# Protein levels in brain cytosol and membrane fractions of aged female and male human APOE2 and APOE3 knock-in mice (rows 1–241 of 1206)

These mice carry human APOE alleles in place of mouse Apoe. APOE2 is associated with lower Alzheimer's disease risk than the common APOE3 allele. Brain hemispheres from 18-month-old PBS-perfused mice, which had also received heavy water for a protein turnover study, were homogenized and split by centrifugation into a soluble cytosolic fraction and a membrane pellet.

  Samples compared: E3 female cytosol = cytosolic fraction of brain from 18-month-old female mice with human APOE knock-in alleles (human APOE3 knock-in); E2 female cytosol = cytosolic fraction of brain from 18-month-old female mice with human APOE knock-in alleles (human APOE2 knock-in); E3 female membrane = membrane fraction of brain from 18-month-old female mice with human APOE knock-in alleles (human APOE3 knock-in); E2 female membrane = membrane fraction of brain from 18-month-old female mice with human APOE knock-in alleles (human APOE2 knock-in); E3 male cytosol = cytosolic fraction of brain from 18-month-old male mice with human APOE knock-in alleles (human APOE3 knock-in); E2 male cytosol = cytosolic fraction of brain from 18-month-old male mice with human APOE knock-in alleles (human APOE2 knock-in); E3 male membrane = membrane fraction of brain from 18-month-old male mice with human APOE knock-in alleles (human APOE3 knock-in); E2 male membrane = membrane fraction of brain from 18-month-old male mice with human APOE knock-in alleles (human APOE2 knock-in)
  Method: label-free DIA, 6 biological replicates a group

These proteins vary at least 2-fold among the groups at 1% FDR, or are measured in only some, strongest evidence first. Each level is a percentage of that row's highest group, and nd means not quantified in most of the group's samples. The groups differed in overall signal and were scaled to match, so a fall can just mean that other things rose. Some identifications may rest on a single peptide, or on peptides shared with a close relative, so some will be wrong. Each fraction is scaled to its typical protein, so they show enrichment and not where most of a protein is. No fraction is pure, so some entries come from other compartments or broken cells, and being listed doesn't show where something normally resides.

gene name,protein name,E3 female cytosol,E2 female cytosol,E3 female membrane,E2 female membrane,E3 male cytosol,E2 male cytosol,E3 male membrane,E2 male membrane
H4c1,Histone H4,<1,1,86,97,1,<1,100,88
Ndufa10,"NADH dehydrogenase [ubiquinone] 1 alpha subcomplex subunit 10, mitochondrial",<1,<1,59,62,3,4,97,100
Mog,Myelin-oligodendrocyte glycoprotein,1,1,90,100,1,1,69,65
Plp1,Myelin proteolipid protein,2,2,96,100,2,1,66,66
Adh5,Alcohol dehydrogenase class-3,100,90,2,2,13,14,12,11
Cox5a,"Cytochrome c oxidase subunit 5A, mitochondrial",2,2,93,100,1,1,65,51
Ndufa4,Cytochrome c oxidase subunit NDUFA4,2,2,95,100,2,2,68,54
Atp5mf,"ATP synthase F(0) complex subunit f, mitochondrial",2,2,86,100,2,2,93,77
Atp5po,"ATP synthase peripheral stalk subunit OSCP, mitochondrial",2,2,89,100,3,3,72,68
Immt,MICOS complex subunit Mic60,1,2,99,100,2,3,88,92
Atp5pd,"ATP synthase peripheral stalk subunit d, mitochondrial",3,3,91,100,2,1,84,65
Ndufa9,"NADH dehydrogenase [ubiquinone] 1 alpha subcomplex subunit 9, mitochondrial",2,2,78,84,3,3,94,100
Ndufa8,NADH dehydrogenase [ubiquinone] 1 alpha subcomplex subunit 8,3,4,92,100,3,2,82,81
Ndufs1,"NADH-ubiquinone oxidoreductase 75 kDa subunit, mitochondrial",3,4,100,97,3,4,82,89
Tomm70,Mitochondrial import receptor subunit TOM70,3,3,91,95,7,8,94,100
Ndufs3,"NADH dehydrogenase [ubiquinone] iron-sulfur protein 3, mitochondrial",5,5,91,97,4,4,100,98
Opa1,"Dynamin-like GTPase OPA1, mitochondrial",3,4,93,94,24,27,94,100
Slc25a4,ADP/ATP translocase 1,3,3,100,91,3,3,79,82
Ndufv1,"NADH dehydrogenase [ubiquinone] flavoprotein 1, mitochondrial",4,5,93,90,4,4,96,100
Atp5f1a,"ATP synthase F(1) complex subunit alpha, mitochondrial",5,4,94,97,4,5,99,100
Atp5mg,"ATP synthase F(0) complex subunit g, mitochondrial",3,3,67,78,3,3,100,82
Mbp,Myelin basic protein,4,4,79,83,8,6,100,100
Cox4i1,"Cytochrome c oxidase subunit 4 isoform 1, mitochondrial",3,4,100,93,2,3,83,84
Actn1,Alpha-actinin-1,4,5,83,90,5,5,100,100
Mtco2,Cytochrome c oxidase subunit 2,3,3,98,100,3,4,94,91
Atp5f1b,"ATP synthase F(1) complex catalytic subunit beta, mitochondrial",5,5,91,100,3,4,89,91
Sdhb,"Succinate dehydrogenase [ubiquinone] iron-sulfur subunit, mitochondrial",5,5,89,98,6,6,97,100
Pgp,Glycerol-3-phosphate phosphatase,100,95,5,5,70,79,12,12
Slc25a12,"Electrogenic aspartate/glutamate antiporter SLC25A12, mitochondrial",3,4,83,83,4,5,97,100
Cyc1,"Cytochrome c1, heme protein, mitochondrial",4,4,100,99,4,4,98,96
Mtnd4,NADH-ubiquinone oxidoreductase chain 4,3,3,71,72,4,5,99,100
Cisd1,CDGSH iron-sulfur domain-containing protein 1,5,6,93,100,3,3,99,88
Ndufs2,"NADH dehydrogenase [ubiquinone] iron-sulfur protein 2, mitochondrial",3,4,100,98,5,6,71,74
Uqcrq,Cytochrome b-c1 complex subunit 8,3,4,89,88,2,3,100,72
Stxbp3,Syntaxin-binding protein 3,12,13,52,53,5,5,96,100
Slc25a11,Mitochondrial 2-oxoglutarate/malate carrier protein,5,5,100,98,5,6,94,97
Inpp1,Inositol polyphosphate 1-phosphatase,53,54,5,6,100,90,10,9
Uqcrc1,"Cytochrome b-c1 complex subunit 1, mitochondrial",4,5,100,100,3,4,79,84
Atp5pb,"ATP synthase peripheral stalk subunit b, mitochondrial",3,4,79,85,3,3,100,96
Hnrnpa3,Heterogeneous nuclear ribonucleoprotein A3,17,18,92,100,4,3,62,62
Ndufa12,NADH dehydrogenase [ubiquinone] 1 alpha subcomplex subunit 12,4,4,88,86,5,5,98,100
Vdac2,Non-selective voltage-gated ion channel VDAC2,4,4,85,90,5,6,95,100
Psip1,PC4 and SFRS1-interacting protein,6,7,82,87,8,7,98,100
Phb2,Prohibitin-2,4,4,97,100,4,5,95,97
H2az1,Histone H2A.Z,6,5,67,64,5,5,100,92
Vdac3,Non-selective voltage-gated ion channel VDAC3,3,3,98,100,4,5,91,100
Gsr,"Glutathione reductase, mitochondrial",100,99,7,7,70,76,14,14
Gpd2,"Glycerol-3-phosphate dehydrogenase, mitochondrial",5,4,100,99,5,7,70,74
Slc25a5,ADP/ATP translocase 2,3,3,100,86,4,6,75,76
Mtch2,Mitochondrial carrier homolog 2,4,4,100,98,6,8,96,94
Ndufs8,"NADH dehydrogenase [ubiquinone] iron-sulfur protein 8, mitochondrial",6,6,95,100,5,6,96,93
Sfxn3,Sideroflexin-3,4,4,93,100,4,5,72,78
Slc25a3,Solute carrier family 25 member 3,4,5,100,99,3,3,94,94
Syngap1,Ras/Rap GTPase-activating protein SynGAP,7,9,95,100,9,10,80,80
Cnp,"2',3'-cyclic-nucleotide 3'-phosphodiesterase",8,8,83,91,10,9,99,100
Uqcrc2,"Cytochrome b-c1 complex subunit 2, mitochondrial",3,4,83,88,6,7,99,100
Prdx6,Peroxiredoxin-6,100,93,10,10,54,49,9,8
Avl9,Late secretory pathway protein AVL9 homolog,95,100,90,84,91,96,8,8
Mtnd5,NADH-ubiquinone oxidoreductase chain 5,3,3,100,92,3,5,93,96
Pcyox1,Prenylcysteine oxidase 1,8,9,11,12,27,26,100,100
Arf4,ADP-ribosylation factor 4,13,12,6,7,15,15,99,100
Hadha,"Trifunctional enzyme subunit alpha, mitochondrial",5,5,97,100,4,5,29,31
Fabp5,Fatty acid-binding protein 5,53,50,10,8,100,96,12,10
Pebp1,Phosphatidylethanolamine-binding protein 1,100,94,14,13,68,71,9,9
Bcas1,Breast carcinoma-amplified sequence 1 homolog,9,8,46,49,11,11,100,100
Sirt2,NAD-dependent protein deacetylase sirtuin-2,11,11,88,100,9,9,89,94
Akr1b1,Aldo-keto reductase family 1 member B1,100,98,13,13,65,56,9,9
Nt5c,"5'(3')-deoxyribonucleotidase, cytosolic type",100,95,8,7,87,72,11,11
Slc9a1,Sodium/hydrogen exchanger 1,2,3,49,51,6,7,100,100
Blvra,Biliverdin reductase A,100,89,15,15,82,88,9,9
Acat2,"Acetyl-CoA acetyltransferase, cytosolic",95,91,14,13,93,100,11,10
Hsp90aa1,Heat shock protein HSP 90-alpha,100,95,26,25,33,33,10,10
Pygb,"Glycogen phosphorylase, brain form",100,91,16,15,81,81,11,10
Impa1,Inositol monophosphatase 1,100,99,13,13,68,65,10,10
Sdha,"Succinate dehydrogenase [ubiquinone] flavoprotein subunit, mitochondrial",26,26,98,100,10,12,99,100
Tpi1,Triosephosphate isomerase,100,93,15,15,84,82,12,11
Rida,2-iminobutanoate/2-iminopropanoate deaminase,100,97,19,19,58,57,11,11
Matr3,Matrin-3,7,10,53,52,12,10,91,100
Gdap1,Ganglioside-induced differentiation-associated protein 1,8,8,84,85,8,9,100,95
Calb2,Calretinin,100,93,6,5,93,70,8,7
Arhgdia,Rho GDP-dissociation inhibitor 1,100,96,18,18,73,79,12,11
Eno2,Gamma-enolase,100,95,16,16,77,80,11,11
Ldhb,L-lactate dehydrogenase B chain,100,87,16,15,60,69,11,11
Asrgl1,Isoaspartyl peptidase/L-asparaginase,100,95,21,20,66,66,11,11
Serpinb6,Serpin B6,100,88,9,9,65,76,10,8
Pdxp,Chronophin,100,97,17,17,58,65,10,9
Adk,Adenosine kinase,100,98,12,11,99,93,13,13
Fkbp1a,Peptidyl-prolyl cis-trans isomerase FKBP1A,100,87,16,15,52,47,10,9
Aldh1l1,Cytosolic 10-formyltetrahydrofolate dehydrogenase,100,93,20,19,88,85,12,12
Pkm,Pyruvate kinase PKM,100,94,16,16,56,63,12,12
Vdac1,Non-selective voltage-gated ion channel VDAC1,5,5,72,78,7,11,94,100
Maob,Amine oxidase [flavin-containing] B,12,12,98,100,10,12,98,100
Eno1,Alpha-enolase,100,98,16,16,82,91,12,12
Gpm6b,Neuronal membrane glycoprotein M6-b,6,8,94,100,11,13,89,85
Atp5f1c,"ATP synthase F(1) complex subunit gamma, mitochondrial",3,4,86,90,2,3,95,100
Psmc1,26S proteasome regulatory subunit 4,91,88,32,31,92,100,11,11
Dhx9,ATP-dependent RNA helicase A,6,8,79,80,6,5,100,100
Got1,"Aspartate aminotransferase, cytoplasmic",77,73,15,14,92,100,13,12
Glrx3,Glutaredoxin-3,100,98,26,26,75,74,13,12
Mdh1,"Malate dehydrogenase, cytoplasmic",100,90,16,16,80,91,13,12
Pgd,"6-phosphogluconate dehydrogenase, decarboxylating",100,84,11,11,54,52,14,13
Idh1,Isocitrate dehydrogenase [NADP] cytoplasmic,100,93,23,23,73,66,12,11
Hprt1,Hypoxanthine-guanine phosphoribosyltransferase,100,96,17,15,73,75,13,13
Pgk1,Phosphoglycerate kinase 1,100,96,14,13,76,86,14,13
Ctnna1,Catenin alpha-1,5,6,42,41,9,8,93,100
Uchl1,Ubiquitin carboxyl-terminal hydrolase isozyme L1,100,97,14,13,97,88,22,19
Hnrnpa2b1,Heterogeneous nuclear ribonucleoproteins A2/B1,19,22,94,100,9,7,81,80
Glo1,Lactoylglutathione lyase,100,94,17,15,95,94,14,13
Aldh1a1,Aldehyde dehydrogenase 1A1,100,88,16,15,72,72,14,13
Ak1,Adenylate kinase isoenzyme 1,100,93,16,16,70,75,14,13
Eprs1,Bifunctional glutamate/proline--tRNA ligase,100,93,14,14,84,89,11,11
Sdr39u1,Epimerase family protein SDR39U1,14,13,100,96,18,18,92,91
Hnrnpc,Heterogeneous nuclear ribonucleoproteins C1/C2,5,6,91,100,5,3,38,40
Pafah1b2,Platelet-activating factor acetylhydrolase IB subunit alpha2,100,96,19,18,79,74,15,14
Me1,NADP-dependent malic enzyme,100,94,20,21,68,67,14,14
Sod1,Superoxide dismutase [Cu-Zn],99,99,16,15,100,88,13,12
Cul1,Cullin-1,100,91,7,6,83,84,29,27
Gpi,Glucose-6-phosphate isomerase,72,63,15,14,100,99,16,16
Cndp2,Cytosolic non-specific dipeptidase,100,98,17,15,67,75,15,14
Pgm1,Phosphoglucomutase-1,100,86,18,18,87,86,15,14
Gda,Guanine deaminase,100,98,21,20,83,86,14,13
Isyna1,Inositol-3-phosphate synthase 1,100,93,18,17,94,96,14,15
Akr1a1,Aldo-keto reductase family 1 member A1,100,97,15,14,74,71,15,15
Crym,Ketimine reductase mu-crystallin,78,71,11,10,100,99,15,16
Hnrnpl,Heterogeneous nuclear ribonucleoprotein L,18,19,83,85,12,11,95,100
Eif4g2,Eukaryotic translation initiation factor 4 gamma 2,68,68,57,64,100,94,14,13
Gria2,Glutamate receptor 2,9,10,86,90,27,28,95,100
Mgst3,"Glutathione S-transferase 3, mitochondrial",6,6,70,77,12,14,100,82
Pfn1,Profilin-1,63,55,19,18,96,100,14,14
Pafah1b3,Platelet-activating factor acetylhydrolase IB subunit alpha1,100,100,20,18,99,97,15,15
Eif4a1,Eukaryotic initiation factor 4A-I,100,93,6,6,31,29,4,4
Fabp7,"Fatty acid-binding protein, brain",100,95,14,12,100,92,13,12
Omp,Olfactory marker protein,100,78,7,8,72,58,8,7
Cyria,CYFIP-related Rac1 interactor A,55,55,20,19,100,91,5,5
Scrn1,Secernin-1,100,87,16,15,87,85,21,21
Hk1,Hexokinase-1,17,15,93,98,18,20,100,99
Hba,Hemoglobin subunit alpha,83,100,10,11,89,81,8,6
Gsta4,Glutathione S-transferase A4,100,94,12,12,80,64,16,14
Txnrd1,"Thioredoxin reductase 1, cytoplasmic",73,59,7,6,97,100,12,12
Ca2,Carbonic anhydrase 2,88,85,18,17,100,87,14,13
Pgls,6-phosphogluconolactonase,100,100,18,18,66,60,15,12
Park7,Parkinson disease protein 7 homolog,100,81,20,18,47,46,13,11
Lcp1,Plastin-2,100,95,7,10,85,83,11,12
Ddt,D-dopachrome decarboxylase,100,84,16,14,80,80,19,17
Snca,Alpha-synuclein,80,80,14,12,100,91,14,14
Cox6a1,"Cytochrome c oxidase subunit 6A1, mitochondrial",4,4,99,100,7,5,96,87
Esd,S-formylglutathione hydrolase,100,83,11,11,92,98,16,16
Slc12a2,Solute carrier family 12 member 2,13,14,96,100,17,19,94,97
Rnpep,Aminopeptidase B,100,92,16,15,84,82,19,18
Gdi1,Rab GDP dissociation inhibitor alpha,100,96,22,20,74,85,17,16
Uchl3,Ubiquitin carboxyl-terminal hydrolase isozyme L3,100,83,10,9,57,52,10,8
Pdxk,Pyridoxal kinase,100,82,20,20,86,84,13,13
Rdx,Radixin,8,7,99,100,6,6,35,37
Ndrg1,Protein NDRG1,12,13,95,100,17,18,55,55
Napa,Alpha-soluble NSF attachment protein,19,22,97,100,7,6,25,22
Slc44a1,Choline transporter-like protein 1,8,8,65,74,8,9,100,96
Ezr,Ezrin,100,99,18,17,87,82,20,22
Dars1,"Aspartate--tRNA ligase, cytoplasmic",100,92,23,21,78,77,18,18
Homer1,Homer protein homolog 1,17,20,100,100,25,25,99,100
Npepps,Puromycin-sensitive aminopeptidase,100,97,19,18,84,96,18,17
Ctnnd2,Catenin delta-2,9,10,95,96,16,19,97,100
Aldoc,Fructose-bisphosphate aldolase C,100,91,20,19,91,92,19,18
Enoph1,Enolase-phosphatase E1,100,96,18,17,87,82,18,18
Atp1b3,Sodium/potassium-transporting ATPase subunit beta-3,15,16,98,100,23,25,90,95
Slc4a10,Sodium-driven chloride bicarbonate exchanger,7,12,100,97,18,24,52,52
Sncb,Beta-synuclein,100,97,19,18,81,77,17,16
Plcxd3,PI-PLC X domain-containing protein 3,100,96,4,4,98,86,9,9
Tmem14c,Transmembrane protein 14C,11,12,81,100,14,13,73,75
Prdx2,Peroxiredoxin-2,100,95,22,22,83,92,17,17
Tkt,Transketolase,100,82,19,19,99,100,18,18
Gstp1,Glutathione S-transferase P 1,100,93,22,21,61,54,15,12
Txnl1,Thioredoxin-like protein 1,100,96,22,21,91,87,13,11
Acot7,Cytosolic acyl coenzyme A thioester hydrolase,100,91,23,22,92,90,19,19
Nsfl1c,NSFL1 cofactor p47,100,84,22,20,70,69,14,13
Cbr1,Carbonyl reductase [NADPH] 1,100,95,17,16,87,91,19,18
Pclo,Protein piccolo,79,100,77,82,12,12,35,36
Nlgn3,Neuroligin-3,12,15,99,100,32,37,91,95
Hint1,Adenosine 5'-monophosphoramidase HINT1,100,93,5,5,77,71,12,11
Cntnap1,Contactin-associated protein 1,12,14,89,100,17,21,83,85
Cadm4,Cell adhesion molecule 4,13,15,100,99,22,25,95,94
Ugp2,UTP--glucose-1-phosphate uridylyltransferase,89,85,24,24,94,100,18,17
Mat2a,S-adenosylmethionine synthase isoform type-2,86,72,21,19,95,100,19,18
Timm44,Mitochondrial import inner membrane translocase subunit TIM44,20,21,54,54,32,29,96,100
Ahcy,Adenosylhomocysteinase,100,97,20,19,90,96,17,16
Gpm6a,Neuronal membrane glycoprotein M6-a,7,10,87,82,19,21,100,100
Wars1,"Tryptophan--tRNA ligase, cytoplasmic",100,95,21,20,49,50,25,24
Pdhb,"Pyruvate dehydrogenase E1 component subunit beta, mitochondrial",32,33,98,100,21,20,82,87
Hdhd2,Haloacid dehalogenase-like hydrolase domain-containing protein 2,100,92,23,22,99,86,21,21
Hnrnpf,Heterogeneous nuclear ribonucleoprotein F,100,89,13,17,33,36,14,12
Sfpq,"Splicing factor, proline- and glutamine-rich",18,17,85,87,16,14,95,100
Dstn,Destrin,100,100,21,21,80,81,19,18
Cyb5r3,NADH-cytochrome b5 reductase 3,19,21,96,95,35,37,100,99
Ppa1,Inorganic pyrophosphatase,100,92,20,20,57,63,14,14
Dusp3,Dual specificity protein phosphatase 3,91,83,23,22,100,96,20,20
Ank3,Ankyrin-3,14,16,98,100,15,14,76,78
Tnik,Traf2 and NCK-interacting protein kinase,6,7,37,36,32,31,100,97
Spr,Sepiapterin reductase,100,98,23,23,88,94,19,18
Clasp1,CLIP-associating protein 1,17,16,100,97,18,16,77,80
Epdr1,Mammalian ependymin-related protein 1,97,100,38,37,45,42,18,17
Dbi,Acyl-CoA-binding protein,100,95,17,16,61,46,14,10
Ina,Alpha-internexin,15,15,80,87,15,14,90,100
Adss1,Adenylosuccinate synthetase isozyme 1,100,79,17,15,72,64,15,15
Capn2,Calpain-2 catalytic subunit,100,99,29,29,95,99,17,17
Uba1,Ubiquitin-like modifier-activating enzyme 1,100,95,13,12,81,88,17,16
Camk2g,Calcium/calmodulin-dependent protein kinase type II subunit gamma,15,17,100,100,22,26,73,75
Synpo,Synaptopodin,9,11,84,95,12,11,100,95
Auh,"Methylglutaconyl-CoA hydratase, mitochondrial",22,24,98,100,22,19,74,75
Adss2,Adenylosuccinate synthetase isozyme 2,100,93,14,13,66,76,13,13
Nefm,Neurofilament medium polypeptide,14,12,96,100,16,14,81,89
Psmd2,26S proteasome non-ATPase regulatory subunit 2,84,83,23,22,95,100,25,24
Xkr4,XK-related protein 4,5,6,62,65,14,11,100,93
Dpysl2,Dihydropyrimidinase-related protein 2,85,83,22,22,87,100,21,19
Ywhaz,14-3-3 protein zeta/delta,100,96,23,20,61,57,12,9
Hk2,Hexokinase-2,20,21,96,100,16,18,97,91
Adam22,Disintegrin and metalloproteinase domain-containing protein 22,9,12,93,100,18,21,73,77
Dlat,"Dihydrolipoyllysine-residue acetyltransferase component of pyruvate dehydrogenase complex, mitochondrial",21,22,82,89,23,22,96,100
Nfasc,Neurofascin,14,16,95,100,16,20,60,62
Ctnnb1,Catenin beta-1,13,13,88,94,17,18,99,100
Gstm5,Glutathione S-transferase Mu 5,100,91,20,19,82,65,21,19
Ppme1,Protein phosphatase methylesterase 1,100,99,29,28,85,84,19,19
Uso1,General vesicular transport factor p115,100,97,20,17,87,87,22,23
Pdhx,"Pyruvate dehydrogenase protein X component, mitochondrial",27,27,90,90,23,23,100,99
Gars1,Glycine--tRNA ligase,100,96,25,24,80,82,23,23
Alb,Albumin,91,100,10,11,90,74,10,11
Psmd14,26S proteasome non-ATPase regulatory subunit 14,100,88,30,26,71,79,15,14
Gk,Glycerol kinase,19,17,93,93,22,20,92,100
Nme1,Nucleoside diphosphate kinase A,100,95,26,26,71,69,17,17
Prdx1,Peroxiredoxin-1,100,97,31,30,90,94,20,19
Nefl,Neurofilament light polypeptide,15,12,89,100,16,15,71,77
Ncdn,Neurochondrin,82,77,24,24,100,85,23,21
Arl3,ADP-ribosylation factor-like protein 3,100,98,21,19,99,88,19,18
Gpd1l,Glycerol-3-phosphate dehydrogenase 1-like protein,100,98,22,21,81,78,20,19
Fscn1,Fascin,100,96,22,22,95,99,18,17
Zfr,Zinc finger RNA-binding protein,14,13,86,85,11,8,99,100
Set,Protein SET,100,91,12,11,20,20,8,8
Slc2a1,"Solute carrier family 2, facilitated glucose transporter member 1",8,10,73,65,24,26,100,95
Hnrnpm,Heterogeneous nuclear ribonucleoprotein M,20,21,97,100,20,20,87,87
Atp1a4,Sodium/potassium-transporting ATPase subunit alpha-4,18,28,100,99,24,27,8,9
Psmb4,Proteasome subunit beta type-4,93,92,32,31,89,100,22,21
Hp1bp3,Heterochromatin protein 1-binding protein 3,15,17,90,96,14,14,98,100
Cyrib,CYFIP-related Rac1 interactor B,100,96,20,18,87,82,22,21

Respiratory chain and ATP synthase subunits, myelin proteins (Mog, Plp1, Mbp) and histone H4 sit almost entirely in the membrane fractions, while Pgp and Pdxk are concentrated in the cytosol, as is Adh5 in females; within each sex and fraction, E2 and E3 levels are close. The membrane pellet is crude and also carries nuclear material such as histones. Females and males were processed and normalized as separate sets, so apparent sex differences, such as the much higher cytosolic Adh5 in females, may be partly technical.